== Serum protein levels across pregnancy, postpartum, cord blood and the first year of life in humans ==

Serum was collected from mothers at the third trimester, at delivery and three months postpartum, and from their infants at birth (cord blood) and at 3, 6, 9 and 12 months. The infants carried genetic susceptibility to type 1 diabetes and were weaned to either extensively hydrolyzed or regular formula. Mother and infant samples come from different people, so differences between them mix age, pregnancy and individual effects.

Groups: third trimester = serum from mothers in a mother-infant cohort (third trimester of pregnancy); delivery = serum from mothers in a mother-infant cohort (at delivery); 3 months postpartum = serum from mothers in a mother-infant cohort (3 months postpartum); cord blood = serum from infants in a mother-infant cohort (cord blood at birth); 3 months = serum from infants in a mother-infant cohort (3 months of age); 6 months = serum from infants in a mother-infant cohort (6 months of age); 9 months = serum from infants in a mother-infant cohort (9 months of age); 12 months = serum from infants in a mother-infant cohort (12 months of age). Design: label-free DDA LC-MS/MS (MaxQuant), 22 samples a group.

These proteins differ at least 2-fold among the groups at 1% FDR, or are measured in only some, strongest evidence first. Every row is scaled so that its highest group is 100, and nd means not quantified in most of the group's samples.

gene_name,accession,name,third trimester,delivery,3 months postpartum,cord blood,3 months,6 months,9 months,12 months
IGHA1,P01876,Immunoglobulin heavy constant alpha 1,84,85,100,<1,8,12,16,17
HP,P00738,Haptoglobin,70,100,86,<1,47,59,60,64
SHBG,P04278,Sex hormone-binding globulin,100,83,6,3,29,35,34,28
IGJ,FVYHLSDLCK,Immunoglobulin J chain,88,90,100,4,32,29,39,38
CD5L,O43866,CD5 antigen-like,94,88,100,5,42,41,52,54
FGA,P02671,Fibrinogen alpha chain,12,14,6,100,6,7,6,5
HBA1,P69905,Hemoglobin subunit alpha,6,7,9,100,8,13,10,10
C9,P02748,Complement component C9,69,100,51,6,23,23,31,38
HGFAC,Q04756,Hepatocyte growth factor activator serine protease,13,7,46,34,75,100,76,77
PIGR,P01833,Polymeric immunoglobulin receptor,91,100,33,7,41,34,26,24
FETUB,Q9UGM5,Fetuin-B,100,64,27,8,13,13,20,23
C4BPA,P04003,C4b-binding protein alpha chain,78,77,100,9,71,72,75,81
GGH,Q92820,Gamma-glutamyl hydrolase,9,10,10,100,49,28,23,20
TNXB,P22105,Tenascin-X,11,9,18,100,83,65,62,55
ADIPOQ,Q15848,Adiponectin,10,9,14,60,100,55,42,35
IGHV4-28,A0A0C4DH34,Immunoglobulin heavy variable 4-28,26,24,45,100,14,9,10,12
IGHM,P01871,Immunoglobulin heavy constant mu,84,79,100,10,45,44,55,62
TGFBI,Q15582,Transforming growth factor-beta-induced protein ig-h3,25,22,10,100,40,25,21,23
HPR,P00739,Haptoglobin-related protein,100,90,92,12,37,39,43,43
APOL1,O14791,Apolipoprotein L1,100,94,80,12,41,45,48,51
CD14,P08571,Monocyte differentiation antigen CD14,60,100,63,12,69,70,91,81
CDH5,P33151,Cadherin-5,16,12,25,91,100,56,47,50
SERPINA10,Q9UK55,Protein Z-dependent protease inhibitor,85,100,48,13,27,31,35,37
LBP,P18428,Lipopolysaccharide-binding protein,47,100,20,20,16,14,13,17
IGFALS,P35858,Insulin-like growth factor-binding protein complex acid labile subunit,100,77,63,14,23,19,23,28
THBS4/COMP,P35443,Thrombospondin-4,8,6,12,78,100,72,64,83
PROZ,P22891,Vitamin K-dependent protein Z,100,79,39,15,28,29,37,40
F9,P00740,Coagulation factor IX,74,100,60,15,38,37,44,46
CST3,P01034,Cystatin-C,15,26,16,100,33,32,27,24
IGHG4,P01861,Immunoglobulin heavy constant gamma 4,63,62,85,100,25,16,19,21
HRG,P04196,Histidine-rich glycoprotein,50,44,100,17,68,81,88,85
IGFBP3,P17936,Insulin-like growth factor-binding protein 3,100,91,79,17,27,26,29,34
SELL,P14151,L-selectin,21,18,40,46,86,100,97,86
TFRC,P02786,Transferrin receptor protein 1,22,18,20,100,63,59,62,63
HBD/HBB,P02042,Hemoglobin subunit delta,11,14,18,100,11,21,19,16
PCYOX1,Q9UHG3,Prenylcysteine oxidase 1,100,82,35,15,32,46,52,52
IGHV3-72,A0A0B4J1Y9,Immunoglobulin heavy variable 3-72,54,52,80,100,20,20,26,33
IGHG2,P01859,Immunoglobulin heavy constant gamma 2,78,73,100,91,38,23,21,24
AGT,P01019,Angiotensinogen,100,71,21,51,34,32,23,26
B2M,P61769,Beta-2-microglobulin,18,24,25,100,43,26,29,33
C8G,P07360,Complement component C8 gamma chain,97,100,95,22,71,70,74,79
IGHV2-26,A0A0B4J1V2,Immunoglobulin heavy variable 2-26,22,22,38,51,54,83,88,100
CP,P00450,Ceruloplasmin,100,97,62,23,49,53,54,58
PGLYRP2,Q96PD5,N-acetylmuramoyl-L-alanine amidase,25,23,55,61,97,100,94,86
LRG1,P02750,Leucine-rich alpha-2-glycoprotein,55,100,43,23,41,42,42,44
BCHE,P06276,Cholinesterase,27,24,55,33,100,95,96,92
SPARC,P09486,SPARC,24,25,33,68,100,80,74,60
VWF,P04275,von Willebrand factor,44,100,17,45,33,22,17,16
APOA4,P06727,Apolipoprotein A-IV,31,30,51,25,100,87,69,67
C8A,P07357,Complement component C8 alpha chain,78,82,100,26,79,75,78,86
PON1,P27169,Serum paraoxonase/arylesterase 1,100,90,89,26,52,58,62,67
IGHV5-51,A0A0C4DH38,Immunoglobulin heavy variable 5-51,30,27,48,61,56,74,90,100
APOB,P04114,Apolipoprotein B-100,100,97,81,28,81,77,82,82
LGALS3BP,Q08380,Galectin-3-binding protein,95,100,28,80,96,91,71,64
C8B,P07358,Complement component C8 beta chain,83,85,100,28,74,74,78,82
FN1,P02751,Fibronectin,69,84,93,28,84,95,100,95
LUM,P51884,Lumican,29,39,49,81,100,94,88,96
IGKV3D-20,A0A0C4DH25,Immunoglobulin kappa variable 3D-20,68,56,84,100,35,30,34,38
IGKV2D-28/IGKV2-40/IGKV2D-29/…,P01615,Immunoglobulin kappa variable 2D-28,66,61,92,100,35,30,38,42
KLKB1,P03952,Plasma kallikrein,100,78,95,31,76,82,81,86
LCP1,P13796,Plastin-2,25,25,40,66,85,85,100,89
IGHV3-49,A0A0A0MS15,Immunoglobulin heavy variable 3-49,48,42,69,100,30,38,52,67
LCAT,P04180,Phosphatidylcholine-sterol acyltransferase,85,77,84,32,99,86,89,100
PROS1,P07225,Vitamin K-dependent protein S,70,67,96,32,93,100,95,99
HABP2,Q14520,Factor VII-activating protease,100,95,57,33,40,40,47,50
CD44,P16070,CD44 antigen,29,31,39,100,97,88,66,80
CPB2,Q96IY4,Carboxypeptidase B2,100,90,81,33,44,55,66,67
FBLN1,P23142,Fibulin-1,100,98,33,83,62,47,43,42
IGKV3D-7,A0A0C4DH55,Immunoglobulin kappa variable 3D-7,76,75,95,100,33,35,43,45
APOC3,P02656,Apolipoprotein C-III,97,100,68,33,40,44,42,43
IGKC,P01834,Immunoglobulin kappa constant,72,67,93,100,43,33,38,43
VTN,P04004,Vitronectin,100,93,47,34,45,48,47,50
SERPINA7,P05543,Thyroxine-binding globulin,86,84,35,100,78,63,58,54
IGHG1,P01857,Immunoglobulin heavy constant gamma 1,51,46,62,100,36,35,39,40
SERPINA6,P08185,Corticosteroid-binding globulin,100,85,51,35,48,56,57,62
CFB,P00751,Complement factor B,97,100,90,36,71,64,64,69
IGLC7,A0M8Q6,Immunoglobulin lambda constant 7,71,60,100,88,36,37,43,47
SAA4,P35542,Serum amyloid A-4 protein,48,100,74,31,62,62,61,64
SERPING1,P05155,Plasma protease C1 inhibitor,37,53,71,61,92,91,95,100
CLEC3B,P05452,Tetranectin,41,38,82,85,84,96,95,100
F5,P12259,Coagulation factor V,38,59,41,100,84,76,69,68
A2M,P01023,Alpha-2-macroglobulin,46,38,46,94,100,98,96,98
IGLL5/IGLC1/IGLC7,B9A064,Immunoglobulin lambda-like polypeptide 5,71,68,100,96,38,40,41,47
MASP1,P48740,Mannan-binding lectin serine protease 1,49,40,35,47,100,77,71,74
C6,P13671,Complement component C6,89,100,98,39,79,77,81,93
TTR,P02766,Transthyretin,81,83,100,36,54,44,55,46
IGHG3/IGHG4/IGHG1,P01860,Immunoglobulin heavy constant gamma 3,70,63,83,100,40,39,43,47
GP1BA,P07359,Platelet glycoprotein Ib alpha chain,36,33,37,100,84,79,68,52
HPX,P02790,Hemopexin,100,100,99,41,86,89,92,93
SERPINA3,P01011,Alpha-1-antichymotrypsin,68,100,67,41,57,57,59,57
MASP2,O00187,Mannan-binding lectin serine protease 2,92,100,46,37,96,69,66,64
A1BG,P04217,Alpha-1B-glycoprotein,99,100,71,42,66,69,68,70
IGHV4-61/IGHV4-4/IGHV4-31,A0A0C4DH41,Immunoglobulin heavy variable 4-61,44,42,73,100,58,74,88,98
PLG,P00747,Plasminogen,100,81,73,44,57,59,66,65
PPBP,P02775,Platelet basic protein,44,46,55,100,85,89,80,72
KNG1,P01042,Kininogen-1,100,89,79,45,71,70,71,70
THBS1,P07996,Thrombospondin-1,45,31,73,100,82,90,88,69
IGKV1-12,A0A0C4DH73,Immunoglobulin kappa variable 1-12,45,38,60,94,66,79,93,100
IGKV4-1,P06312,Immunoglobulin kappa variable 4-1,70,60,100,92,46,51,64,64
IGHV1-69-2/IGHV1-3,A0A0G2JMI3,Immunoglobulin heavy variable 1-69-2,36,34,51,69,60,89,96,100
IGHV3-64,A0A075B6Q5,Immunoglobulin heavy variable 3-64,32,30,47,57,70,80,100,94
CETP,P11597,Cholesteryl ester transfer protein,69,27,35,100,88,48,43,62
ITIH4,Q14624,Inter-alpha-trypsin inhibitor heavy chain H4,99,100,85,47,50,57,61,65
SERPIND1,P05546,Heparin cofactor 2,100,85,82,47,72,81,85,90
SERPINC1,P01008,Antithrombin-III,54,47,75,74,99,95,100,95
F12,P00748,Coagulation factor XII,100,96,59,43,63,62,65,64
SERPINA1,P01009,Alpha-1-antitrypsin,92,100,56,62,59,52,49,52
ORM1,P02763,Alpha-1-acid glycoprotein 1,57,92,100,40,74,70,68,76
APOD,P05090,Apolipoprotein D,85,71,100,53,54,50,48,48
IGHV1-18,A0A0C4DH31,Immunoglobulin heavy variable 1-18,39,33,44,76,56,63,100,86
C7,P10643,Complement component C7,54,60,50,100,85,86,85,84
IGKV3D-11,A0A0A0MRZ8,Immunoglobulin kappa variable 3D-11,55,45,74,100,34,45,56,58
APOM,O95445,Apolipoprotein M,57,49,66,60,97,100,80,68
ORM2,P19652,Alpha-1-acid glycoprotein 2,61,74,100,47,84,81,78,86
LYZ,P61626,Lysozyme C,28,38,36,100,48,38,37,33
BTD,P43251,Biotinidase,67,63,68,39,86,100,91,92
IGLV7-46,A0A075B6I9,Immunoglobulin lambda variable 7-46,74,68,100,95,34,41,52,57
F10,P00742,Coagulation factor X,97,100,79,49,60,63,57,57
IGLV3-12/IGLV3-9,A0A075B6K2,Immunoglobulin lambda variable 3-12,30,23,34,59,51,73,100,81
CPN1,P15169,Carboxypeptidase N catalytic chain,80,87,68,50,100,95,88,79
PF4/PF4V1,P02776,Platelet factor 4,46,49,56,100,77,77,68,58
IGKV2-24,A0A0C4DH68,Immunoglobulin kappa variable 2-24,74,60,96,100,37,34,36,46
IGKV1-27/IGKV1-8/IGKV1-9,A0A075B6S5,Immunoglobulin kappa variable 1-27,62,52,78,100,42,48,54,63
CFHR1/CFHR2,Q03591,Complement factor H-related protein 1,93,100,70,43,61,65,65,64
IGLV3-16,A0A075B6K0,Immunoglobulin lambda variable 3-16,34,27,47,42,54,77,100,97
HBB,P68871,Hemoglobin subunit beta,24,31,40,100,27,51,45,40
IGHV3-23/IGHV3-74/IGHV3-66,P01764,Immunoglobulin heavy variable 3-23,55,43,68,59,55,77,100,99
IGHV6-1,A0A0B4J1U7,Immunoglobulin heavy variable 6-1,51,45,72,100,44,43,45,47
HSPG2,P98160,Basement membrane-specific heparan sulfate proteoglycan core protein,26,30,25,100,79,58,44,24
IGKV3D-15,A0A087WSY6,Immunoglobulin kappa variable 3D-15,56,38,74,100,41,58,75,69
IGKV1-8/IGKV1-9,A0A0C4DH67,Immunoglobulin kappa variable 1-8,46,36,77,57,46,74,79,100
FCGBP,Q9Y6R7,IgGFc-binding protein,83,82,71,81,100,52,36,43
IGLV3-10,A0A075B6K4,Immunoglobulin lambda variable 3-10,57,47,62,83,56,80,96,100
PLTP,P55058,Phospholipid transfer protein,42,48,68,100,80,82,67,88
SERPINA4,P29622,Kallistatin,71,48,79,84,100,90,85,87
CRTAC1,Q9NQ79,Cartilage acidic protein 1,65,34,98,52,70,100,89,99
IGHV3-73/IGHV3-49,A0A0B4J1V6,Immunoglobulin heavy variable 3-73,53,43,80,60,58,75,93,100

IgA and IgM are nearly absent from cord blood and rise through infancy without reaching maternal levels. Both are known not to cross the placenta. Sex hormone-binding globulin, polymeric immunoglobulin receptor and fetuin-B peak in pregnancy, while hemoglobin and fibrinogen peak in cord serum, probably reflecting hemolysis and incomplete clotting of cord samples.